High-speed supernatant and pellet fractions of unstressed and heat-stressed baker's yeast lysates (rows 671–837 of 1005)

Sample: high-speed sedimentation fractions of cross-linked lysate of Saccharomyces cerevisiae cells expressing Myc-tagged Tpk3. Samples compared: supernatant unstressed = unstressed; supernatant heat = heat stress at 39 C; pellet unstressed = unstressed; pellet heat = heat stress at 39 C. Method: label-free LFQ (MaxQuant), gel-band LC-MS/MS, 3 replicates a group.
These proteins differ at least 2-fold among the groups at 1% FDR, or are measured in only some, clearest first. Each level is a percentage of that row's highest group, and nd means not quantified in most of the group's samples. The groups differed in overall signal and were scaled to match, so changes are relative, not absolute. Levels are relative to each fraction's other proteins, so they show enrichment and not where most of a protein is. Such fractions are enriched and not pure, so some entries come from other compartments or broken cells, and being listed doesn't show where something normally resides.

- RPS30B/RPS30A – Small ribosomal subunit protein eS30B; supernatant unstressed = 100, supernatant heat = 91, pellet unstressed = 72, pellet heat = 27
- CKA1 – Casein kinase II subunit alpha; supernatant unstressed = 37, supernatant heat = 42, pellet unstressed = 100, pellet heat = 77
- APE1 – Vacuolar aminopeptidase 1; supernatant unstressed = 64, supernatant heat = 100, pellet unstressed = 38, pellet heat = 76
- RPS13 – Small ribosomal subunit protein uS15; supernatant unstressed = 72, supernatant heat = 65, pellet unstressed = 100, pellet heat = 37
- SEC24 – Protein transport protein SEC24; supernatant unstressed = 100, supernatant heat = 92, pellet unstressed = 44, pellet heat = 63
- RAP1 – DNA-binding protein RAP1; supernatant unstressed = 40, supernatant heat = 41, pellet unstressed = 100, pellet heat = 65
- TPS1 – Alpha,alpha-trehalose-phosphate synthase [UDP-forming] 56 kDa subunit; supernatant unstressed = 40, supernatant heat = 100, pellet unstressed = nd, pellet heat = 55
- SEC63 – Protein translocation protein SEC63; supernatant unstressed = 98, supernatant heat = 90, pellet unstressed = 100, pellet heat = 29
- RAD51 – DNA repair protein RAD51; supernatant unstressed = nd, supernatant heat = 31, pellet unstressed = nd, pellet heat = 100
- RPT4 – 26S proteasome subunit RPT4; supernatant unstressed = 43, supernatant heat = 45, pellet unstressed = nd, pellet heat = 100
- GCV1 – Aminomethyltransferase, mitochondrial; supernatant unstressed = 50, supernatant heat = 83, pellet unstressed = nd, pellet heat = 100
- PRS3 – Ribose-phosphate pyrophosphokinase 3; supernatant unstressed = 100, supernatant heat = 81, pellet unstressed = 32, pellet heat = 68
- SIM1 – Probable secreted beta-glucosidase SIM1; supernatant unstressed = 39, supernatant heat = 54, pellet unstressed = 100, pellet heat = 36
- MPD1 – Protein disulfide-isomerase MPD1; supernatant unstressed = 35, supernatant heat = 81, pellet unstressed = nd, pellet heat = 100
- SEC23 – Protein transport protein SEC23; supernatant unstressed = 100, supernatant heat = 91, pellet unstressed = 35, pellet heat = 99
- UTP18 – U3 small nucleolar RNA-associated protein 18; supernatant unstressed = nd, supernatant heat = 27, pellet unstressed = 100, pellet heat = 42
- SAC6 – Fimbrin; supernatant unstressed = 82, supernatant heat = 100, pellet unstressed = 45, pellet heat = 36
- REB1 – DNA-binding protein REB1; supernatant unstressed = 59, supernatant heat = 69, pellet unstressed = 100, pellet heat = 33
- SPF1 – Endoplasmic reticulum transmembrane helix translocase; supernatant unstressed = 94, supernatant heat = 100, pellet unstressed = 67, pellet heat = 28
- YRA1 – RNA annealing protein YRA1; supernatant unstressed = 40, supernatant heat = 47, pellet unstressed = 100, pellet heat = 47
- SAC1 – Phosphatidylinositol-3-phosphatase SAC1; supernatant unstressed = 93, supernatant heat = 95, pellet unstressed = 100, pellet heat = 43
- AAT1 – Aspartate aminotransferase, mitochondrial; supernatant unstressed = 20, supernatant heat = 28, pellet unstressed = 38, pellet heat = 100
- CUZ1 – CDC48-associated ubiquitin-like/zinc finger protein 1; supernatant unstressed = 40, supernatant heat = 100, pellet unstressed = nd, pellet heat = nd
- NAB6 – RNA-binding protein NAB6; supernatant unstressed = nd, supernatant heat = nd, pellet unstressed = 33, pellet heat = 100
- NPT1 – Nicotinate phosphoribosyltransferase; supernatant unstressed = 100, supernatant heat = 85, pellet unstressed = nd, pellet heat = 26
- THR1 – Homoserine kinase; supernatant unstressed = 100, supernatant heat = 91, pellet unstressed = nd, pellet heat = 29
- SDA1 – Protein SDA1; supernatant unstressed = 46, supernatant heat = 33, pellet unstressed = 43, pellet heat = 100
- RSM10 – Small ribosomal subunit protein uS10m; supernatant unstressed = 36, supernatant heat = nd, pellet unstressed = nd, pellet heat = 100
- TYW1 – S-adenosyl-L-methionine-dependent tRNA 4-demethylwyosine synthase; supernatant unstressed = 42, supernatant heat = 35, pellet unstressed = 100, pellet heat = 40
- ADE16 – Bifunctional purine biosynthesis protein ADE16; supernatant unstressed = 45, supernatant heat = 44, pellet unstressed = nd, pellet heat = 100
- SEC5 – Exocyst complex component SEC5; supernatant unstressed = 49, supernatant heat = 41, pellet unstressed = 56, pellet heat = 100
- MAK16 – Protein MAK16; supernatant unstressed = 25, supernatant heat = 27, pellet unstressed = 100, pellet heat = 43
- YPT1 – GTP-binding protein YPT1; supernatant unstressed = 90, supernatant heat = 100, pellet unstressed = nd, pellet heat = 43
- ATG21 – Autophagy-related protein 21; supernatant unstressed = 37, supernatant heat = 32, pellet unstressed = nd, pellet heat = 100
- WHI3 – Protein WHI3; supernatant unstressed = nd, supernatant heat = 26, pellet unstressed = 30, pellet heat = 100
- PTK2 – Serine/threonine-protein kinase PTK2/STK2; supernatant unstressed = 33, supernatant heat = 41, pellet unstressed = 100, pellet heat = 98
- NUP159 – Nucleoporin NUP159; supernatant unstressed = 44, supernatant heat = 33, pellet unstressed = 100, pellet heat = 65
- CTR9 – RNA polymerase-associated protein CTR9; supernatant unstressed = 100, supernatant heat = 93, pellet unstressed = 79, pellet heat = 37
- SKI3 – Superkiller protein 3; supernatant unstressed = 51, supernatant heat = 37, pellet unstressed = nd, pellet heat = 100
- MRPS35 – Small ribosomal subunit protein mS45; supernatant unstressed = 40, supernatant heat = 34, pellet unstressed = nd, pellet heat = 100
- SDH2 – Succinate dehydrogenase [ubiquinone] iron-sulfur subunit, mitochondrial; supernatant unstressed = 41, supernatant heat = 38, pellet unstressed = nd, pellet heat = 100
- MCX1 – ATP-dependent clpX-like chaperone, mitochondrial; supernatant unstressed = 46, supernatant heat = 38, pellet unstressed = nd, pellet heat = 100
- CHC1 – Clathrin heavy chain; supernatant unstressed = 46, supernatant heat = 41, pellet unstressed = 50, pellet heat = 100
- YGR026W – Uncharacterized membrane protein YGR026W; supernatant unstressed = nd, supernatant heat = 42, pellet unstressed = nd, pellet heat = 100
- RPS9B – Small ribosomal subunit protein uS4B; supernatant unstressed = 100, supernatant heat = 91, pellet unstressed = 73, pellet heat = 33
- SFB2 – SED5-binding protein 2; supernatant unstressed = 38, supernatant heat = 28, pellet unstressed = nd, pellet heat = 100
- IKI3 – Elongator complex protein 1; supernatant unstressed = 100, supernatant heat = 79, pellet unstressed = 33, pellet heat = 51
- EHT1 – Medium-chain fatty acid ethyl ester synthase/esterase 2; supernatant unstressed = 87, supernatant heat = 100, pellet unstressed = nd, pellet heat = 49
- MOT1 – TATA-binding protein-associated factor MOT1; supernatant unstressed = 37, supernatant heat = 42, pellet unstressed = 100, pellet heat = 51
- HRP1 – Nuclear polyadenylated RNA-binding protein 4; supernatant unstressed = 35, supernatant heat = 34, pellet unstressed = 100, pellet heat = nd
- RPO31 – DNA-directed RNA polymerase III subunit RPC1; supernatant unstressed = 50, supernatant heat = 56, pellet unstressed = 100, pellet heat = 29
- SCS2 – Vesicle-associated membrane protein-associated protein SCS2; supernatant unstressed = 45, supernatant heat = 45, pellet unstressed = 100, pellet heat = 45
- RPC82 – DNA-directed RNA polymerase III subunit RPC3; supernatant unstressed = 43, supernatant heat = 38, pellet unstressed = 100, pellet heat = 59
- SUI3 – Eukaryotic translation initiation factor 2 subunit beta; supernatant unstressed = 100, supernatant heat = 94, pellet unstressed = 55, pellet heat = 28
- EMC2 – ER membrane protein complex subunit 2; supernatant unstressed = 45, supernatant heat = 43, pellet unstressed = nd, pellet heat = 100
- EBP2 – rRNA-processing protein EBP2; supernatant unstressed = nd, supernatant heat = 34, pellet unstressed = 100, pellet heat = 44
- CDC14 – Tyrosine-protein phosphatase CDC14; supernatant unstressed = nd, supernatant heat = nd, pellet unstressed = 100, pellet heat = 52
- NAM9 – Small ribosomal subunit protein uS4m; supernatant unstressed = 66, supernatant heat = 32, pellet unstressed = 56, pellet heat = 100
- RPS3 – Small ribosomal subunit protein uS3; supernatant unstressed = 100, supernatant heat = 91, pellet unstressed = 81, pellet heat = 41
- EHD3 – Small ribosomal subunit protein mS47; supernatant unstressed = 32, supernatant heat = 32, pellet unstressed = 100, pellet heat = 59
- TAN1 – tRNA acetyltransferase TAN1; supernatant unstressed = 39, supernatant heat = 41, pellet unstressed = 100, pellet heat = nd
- HMG2 – 3-hydroxy-3-methylglutaryl-coenzyme A reductase 2; supernatant unstressed = nd, supernatant heat = 32, pellet unstressed = 100, pellet heat = 62
- BRE1 – E3 ubiquitin-protein ligase BRE1; supernatant unstressed = 25, supernatant heat = 28, pellet unstressed = 100, pellet heat = 43
- RPL5 – Large ribosomal subunit protein uL18; supernatant unstressed = 100, supernatant heat = 91, pellet unstressed = 54, pellet heat = 43
- SMT3 – Ubiquitin-like protein SMT3; supernatant unstressed = 43, supernatant heat = 47, pellet unstressed = 100, pellet heat = 62
- ARB1 – ABC transporter ATP-binding protein ARB1; supernatant unstressed = 100, supernatant heat = 81, pellet unstressed = 39, pellet heat = 70
- ISW1 – ISWI chromatin-remodeling complex ATPase ISW1; supernatant unstressed = 62, supernatant heat = 85, pellet unstressed = 100, pellet heat = 27
- LIA1 – Deoxyhypusine hydroxylase; supernatant unstressed = 100, supernatant heat = 61, pellet unstressed = nd, pellet heat = 47
- LAP3 – Cysteine proteinase 1, mitochondrial; supernatant unstressed = 42, supernatant heat = 49, pellet unstressed = nd, pellet heat = 100
- ENA5/ENA2/ENA1 – Sodium/potassium exporting P-type ATPase 5; supernatant unstressed = 34, supernatant heat = nd, pellet unstressed = 100, pellet heat = 57
- SPT5 – Transcription elongation factor SPT5; supernatant unstressed = 58, supernatant heat = 53, pellet unstressed = 100, pellet heat = 42
- ALG12 – Dol-P-Man:Man(7)GlcNAc(2)-PP-Dol alpha-1,6-mannosyltransferase; supernatant unstressed = 35, supernatant heat = 41, pellet unstressed = 100, pellet heat = 40
- MRP1 – Small ribosomal subunit protein mS43; supernatant unstressed = 44, supernatant heat = 41, pellet unstressed = 60, pellet heat = 100
- RBG1 – Ribosome-interacting GTPase 1; supernatant unstressed = 52, supernatant heat = 38, pellet unstressed = 26, pellet heat = 100
- ZRC1 – Vacuolar zinc transporter ZRC1; supernatant unstressed = 96, supernatant heat = 75, pellet unstressed = 100, pellet heat = 33
- RPL22A – Large ribosomal subunit protein eL22A; supernatant unstressed = 58, supernatant heat = 45, pellet unstressed = 100, pellet heat = 30
- YET3 – Endoplasmic reticulum transmembrane protein 3; supernatant unstressed = 46, supernatant heat = 70, pellet unstressed = 100, pellet heat = 38
- EFG1 – rRNA-processing protein EFG1; supernatant unstressed = nd, supernatant heat = nd, pellet unstressed = 100, pellet heat = 25
- SLM1 – Phosphatidylinositol 4,5-bisphosphate-binding protein SLM1; supernatant unstressed = 29, supernatant heat = 36, pellet unstressed = 97, pellet heat = 100
- YER156C – MYG1 protein YER156C; supernatant unstressed = 100, supernatant heat = 81, pellet unstressed = nd, pellet heat = 45
- BDH1 – (R,R)-butanediol dehydrogenase; supernatant unstressed = 46, supernatant heat = 93, pellet unstressed = nd, pellet heat = 100
- CHO2 – Phosphatidylethanolamine N-methyltransferase; supernatant unstressed = 53, supernatant heat = 53, pellet unstressed = 100, pellet heat = 40
- ARA1 – D-arabinose dehydrogenase [NAD(P)+] heavy chain; supernatant unstressed = 93, supernatant heat = 100, pellet unstressed = nd, pellet heat = 47
- ECM29 – Proteasome component ECM29; supernatant unstressed = 76, supernatant heat = 100, pellet unstressed = 35, pellet heat = 37
- GET3 – ATPase GET3; supernatant unstressed = 98, supernatant heat = 100, pellet unstressed = 52, pellet heat = 35
- HOS3 – Histone deacetylase HOS3; supernatant unstressed = 37, supernatant heat = nd, pellet unstressed = 100, pellet heat = 96
- CRN1 – Coronin-like protein; supernatant unstressed = 100, supernatant heat = 97, pellet unstressed = 29, pellet heat = 44
- CBK1 – Serine/threonine-protein kinase CBK1; supernatant unstressed = 38, supernatant heat = 39, pellet unstressed = nd, pellet heat = 100
- LCB4 – Sphingoid long chain base kinase 4; supernatant unstressed = 58, supernatant heat = 43, pellet unstressed = nd, pellet heat = 100
- IMD2 – Inosine-5'-monophosphate dehydrogenase 2; supernatant unstressed = 47, supernatant heat = 35, pellet unstressed = 40, pellet heat = 100
- CDC10 – Cell division control protein 10; supernatant unstressed = 41, supernatant heat = 41, pellet unstressed = 100, pellet heat = 64
- SVL3 – Styryl dye vacuolar localization protein 3; supernatant unstressed = 33, supernatant heat = 40, pellet unstressed = 100, pellet heat = 42
- HPM1 – Histidine protein methyltransferase 1; supernatant unstressed = 55, supernatant heat = 43, pellet unstressed = nd, pellet heat = 100
- MNN1 – Alpha-1,3-mannosyltransferase MNN1; supernatant unstressed = 100, supernatant heat = 63, pellet unstressed = 47, pellet heat = nd
- PUP3 – Proteasome subunit beta type-3; supernatant unstressed = 42, supernatant heat = 49, pellet unstressed = nd, pellet heat = 100
- GAP1 – General amino-acid permease GAP1; supernatant unstressed = 70, supernatant heat = 100, pellet unstressed = 63, pellet heat = 39
- GNP1 – High-affinity glutamine permease; supernatant unstressed = 56, supernatant heat = 38, pellet unstressed = 100, pellet heat = 43
- OM45 – Mitochondrial outer membrane protein OM45; supernatant unstressed = nd, supernatant heat = 100, pellet unstressed = nd, pellet heat = 41
- GGA2 – ADP-ribosylation factor-binding protein GGA2; supernatant unstressed = 94, supernatant heat = 100, pellet unstressed = 40, pellet heat = 28
- PRD1 – Saccharolysin; supernatant unstressed = 44, supernatant heat = 45, pellet unstressed = nd, pellet heat = 100
- PHB2 – Prohibitin-2; supernatant unstressed = 48, supernatant heat = 42, pellet unstressed = 100, pellet heat = 92
- NOP15 – Ribosome biogenesis protein 15; supernatant unstressed = 26, supernatant heat = nd, pellet unstressed = 100, pellet heat = 36
- RSM25 – Small ribosomal subunit protein mS23; supernatant unstressed = 41, supernatant heat = 36, pellet unstressed = nd, pellet heat = 100
- SSS1 – Protein transport protein SSS1; supernatant unstressed = 80, supernatant heat = 100, pellet unstressed = 93, pellet heat = 41
- MSC7 – Putative aldehyde dehydrogenase-like protein YHR039C; supernatant unstressed = 100, supernatant heat = 94, pellet unstressed = nd, pellet heat = 40
- COP1 – Coatomer subunit alpha; supernatant unstressed = 100, supernatant heat = 87, pellet unstressed = 38, pellet heat = 60
- SEH1 – Nucleoporin SEH1; supernatant unstressed = 43, supernatant heat = 37, pellet unstressed = 100, pellet heat = 100
- CSE1 – Importin alpha re-exporter; supernatant unstressed = 98, supernatant heat = 100, pellet unstressed = 85, pellet heat = 41
- ERG26 – Sterol-4-alpha-carboxylate 3-dehydrogenase ERG26, decarboxylating; supernatant unstressed = 45, supernatant heat = 44, pellet unstressed = 60, pellet heat = 100
- SDS22 – Protein phosphatase 1 regulatory subunit SDS22; supernatant unstressed = 38, supernatant heat = 52, pellet unstressed = nd, pellet heat = 100
- FUN30 – ATP-dependent helicase FUN30; supernatant unstressed = 37, supernatant heat = 34, pellet unstressed = 100, pellet heat = nd
- VPS13 – Intermembrane lipid transfer protein VPS13; supernatant unstressed = 47, supernatant heat = 50, pellet unstressed = 46, pellet heat = 100
- SEC7 – ADP-ribosylation factor guanine nucleotide-exchange factor SEC7; supernatant unstressed = 100, supernatant heat = 76, pellet unstressed = 80, pellet heat = 37
- ARE2 – Sterol O-acyltransferase 2; supernatant unstressed = 46, supernatant heat = 57, pellet unstressed = 92, pellet heat = 100
- MET12 – Methylenetetrahydrofolate reductase 1; supernatant unstressed = 100, supernatant heat = 82, pellet unstressed = nd, pellet heat = 46
- CKA2 – Casein kinase II subunit alpha'; supernatant unstressed = 49, supernatant heat = 47, pellet unstressed = 100, pellet heat = 60
- PAM1 – Protein PAM1; supernatant unstressed = 39, supernatant heat = 41, pellet unstressed = nd, pellet heat = 100
- TEF1 – Elongation factor 1-alpha; supernatant unstressed = 100, supernatant heat = 93, pellet unstressed = 71, pellet heat = 48
- NDI1 – Rotenone-insensitive NADH-ubiquinone oxidoreductase, mitochondrial; supernatant unstressed = 86, supernatant heat = 100, pellet unstressed = 31, pellet heat = 74
- ATP2 – ATP synthase subunit beta, mitochondrial; supernatant unstressed = 57, supernatant heat = 48, pellet unstressed = 49, pellet heat = 100
- CDC73 – Cell division control protein 73; supernatant unstressed = 100, supernatant heat = 97, pellet unstressed = nd, pellet heat = 40
- BDH2 – Probable diacetyl reductase [(R)-acetoin forming] 2; supernatant unstressed = nd, supernatant heat = 31, pellet unstressed = nd, pellet heat = 100
- GIP3 – GLC7-interacting protein 3; supernatant unstressed = 42, supernatant heat = 42, pellet unstressed = 100, pellet heat = nd
- KRE6 – Beta-glucan synthesis-associated protein KRE6; supernatant unstressed = 49, supernatant heat = 47, pellet unstressed = 100, pellet heat = nd
- PRE7 – Proteasome subunit beta type-6; supernatant unstressed = 52, supernatant heat = 46, pellet unstressed = nd, pellet heat = 100
- YCK1 – Casein kinase I homolog 1; supernatant unstressed = 39, supernatant heat = 33, pellet unstressed = 100, pellet heat = 75
- MET18 – DNA repair/transcription protein MET18/MMS19; supernatant unstressed = 61, supernatant heat = 41, pellet unstressed = 100, pellet heat = 74
- MHP1 – MAP-homologous protein 1; supernatant unstressed = 80, supernatant heat = 100, pellet unstressed = nd, pellet heat = 42
- YCP4 – Flavoprotein-like protein YCP4; supernatant unstressed = 43, supernatant heat = 45, pellet unstressed = 100, pellet heat = 62
- RPS5 – Small ribosomal subunit protein uS7; supernatant unstressed = 100, supernatant heat = 83, pellet unstressed = 90, pellet heat = 48
- PUB1 – Nuclear and cytoplasmic polyadenylated RNA-binding protein PUB1; supernatant unstressed = 100, supernatant heat = 85, pellet unstressed = 91, pellet heat = 48
- SHE10 – Outer spore wall assembly protein SHE10; supernatant unstressed = 77, supernatant heat = 100, pellet unstressed = 62, pellet heat = 34
- OSH6 – Oxysterol-binding protein homolog 6; supernatant unstressed = nd, supernatant heat = 35, pellet unstressed = 100, pellet heat = 73
- CBP2 – Cytochrome B pre-mRNA-processing protein 2; supernatant unstressed = 35, supernatant heat = 36, pellet unstressed = nd, pellet heat = 100
- SPC98 – Spindle pole body component SPC98; supernatant unstressed = nd, supernatant heat = nd, pellet unstressed = 100, pellet heat = 39
- SPB4 – ATP-dependent rRNA helicase SPB4; supernatant unstressed = nd, supernatant heat = 47, pellet unstressed = 100, pellet heat = 55
- ITR1 – Myo-inositol transporter 1; supernatant unstressed = 100, supernatant heat = 41, pellet unstressed = nd, pellet heat = nd
- SMC3 – Structural maintenance of chromosomes protein 3; supernatant unstressed = 66, supernatant heat = 50, pellet unstressed = 83, pellet heat = 100
- AKL1 – Serine/threonine-protein kinase AKL1; supernatant unstressed = 47, supernatant heat = 45, pellet unstressed = nd, pellet heat = 100
- POL1 – DNA polymerase alpha catalytic subunit A; supernatant unstressed = 49, supernatant heat = 39, pellet unstressed = 100, pellet heat = nd
- NDE1 – External NADH-ubiquinone oxidoreductase 1, mitochondrial; supernatant unstressed = 52, supernatant heat = 48, pellet unstressed = 100, pellet heat = 38
- MRPL40 – Large ribosomal subunit protein uL24m; supernatant unstressed = 57, supernatant heat = 42, pellet unstressed = 100, pellet heat = 93
- GPD1 – Glycerol-3-phosphate dehydrogenase [NAD(+)] 1; supernatant unstressed = 61, supernatant heat = 100, pellet unstressed = 57, pellet heat = 46
- PIS1 – CDP-diacylglycerol--inositol 3-phosphatidyltransferase; supernatant unstressed = 45, supernatant heat = 49, pellet unstressed = 100, pellet heat = 54
- SPB1 – 27S pre-rRNA (guanosine(2922)-2'-O)-methyltransferase; supernatant unstressed = nd, supernatant heat = nd, pellet unstressed = 100, pellet heat = 48
- ARF1 – ADP-ribosylation factor 1; supernatant unstressed = 100, supernatant heat = 71, pellet unstressed = 52, pellet heat = 35
- FRD1 – Fumarate reductase 1; supernatant unstressed = 53, supernatant heat = 48, pellet unstressed = nd, pellet heat = 100
- LSC2 – Succinate--CoA ligase [ADP-forming] subunit beta, mitochondrial; supernatant unstressed = 100, supernatant heat = 95, pellet unstressed = nd, pellet heat = 47
- BBC1 – Myosin tail region-interacting protein MTI1; supernatant unstressed = 76, supernatant heat = 100, pellet unstressed = 41, pellet heat = 53
- MCM2 – DNA replication licensing factor MCM2; supernatant unstressed = 51, supernatant heat = 45, pellet unstressed = 100, pellet heat = 81
- SCP160 – Protein SCP160; supernatant unstressed = 63, supernatant heat = 57, pellet unstressed = 100, pellet heat = 40
- UTP23 – rRNA-processing protein UTP23; supernatant unstressed = nd, supernatant heat = nd, pellet unstressed = 100, pellet heat = 42
- ERG11 – Lanosterol 14-alpha demethylase CYP51; supernatant unstressed = 100, supernatant heat = 69, pellet unstressed = 73, pellet heat = 40
- NMA1 – Nicotinamide/nicotinic acid mononucleotide adenylyltransferase 1; supernatant unstressed = 52, supernatant heat = 43, pellet unstressed = 98, pellet heat = 100
- KTR3 – Probable mannosyltransferase KTR3; supernatant unstressed = 62, supernatant heat = 63, pellet unstressed = 100, pellet heat = 45
- CYB2 – L-lactate dehydrogenase (cytochrome); supernatant unstressed = 45, supernatant heat = 100, pellet unstressed = nd, pellet heat = nd
- QCR2 – Cytochrome b-c1 complex subunit 2, mitochondrial; supernatant unstressed = 73, supernatant heat = 77, pellet unstressed = 50, pellet heat = 100
- RET1 – DNA-directed RNA polymerase III subunit RPC2; supernatant unstressed = 60, supernatant heat = 47, pellet unstressed = 100, pellet heat = 100
- OAC1 – Mitochondrial oxaloacetate transport protein; supernatant unstressed = 72, supernatant heat = 61, pellet unstressed = 100, pellet heat = 37
- STE23 – A-factor-processing enzyme; supernatant unstressed = 68, supernatant heat = 49, pellet unstressed = nd, pellet heat = 100
- INP53 – Polyphosphatidylinositol phosphatase INP53; supernatant unstressed = 94, supernatant heat = 100, pellet unstressed = 77, pellet heat = 35
- PGM1 – Phosphoglucomutase 1; supernatant unstressed = 100, supernatant heat = 95, pellet unstressed = nd, pellet heat = 45
- YMR226C – NADP-dependent 3-hydroxy acid dehydrogenase; supernatant unstressed = 100, supernatant heat = 92, pellet unstressed = nd, pellet heat = 45
- ESF1 – Pre-rRNA-processing protein ESF1; supernatant unstressed = 37, supernatant heat = 47, pellet unstressed = 100, pellet heat = 80
- ERG12 – Mevalonate kinase; supernatant unstressed = 43, supernatant heat = 40, pellet unstressed = 100, pellet heat = nd
- PAT1 – Deadenylation-dependent mRNA-decapping factor PAT1; supernatant unstressed = 50, supernatant heat = 46, pellet unstressed = 100, pellet heat = 47
- RPL9B – Large ribosomal subunit protein uL6B; supernatant unstressed = 41, supernatant heat = 40, pellet unstressed = 100, pellet heat = nd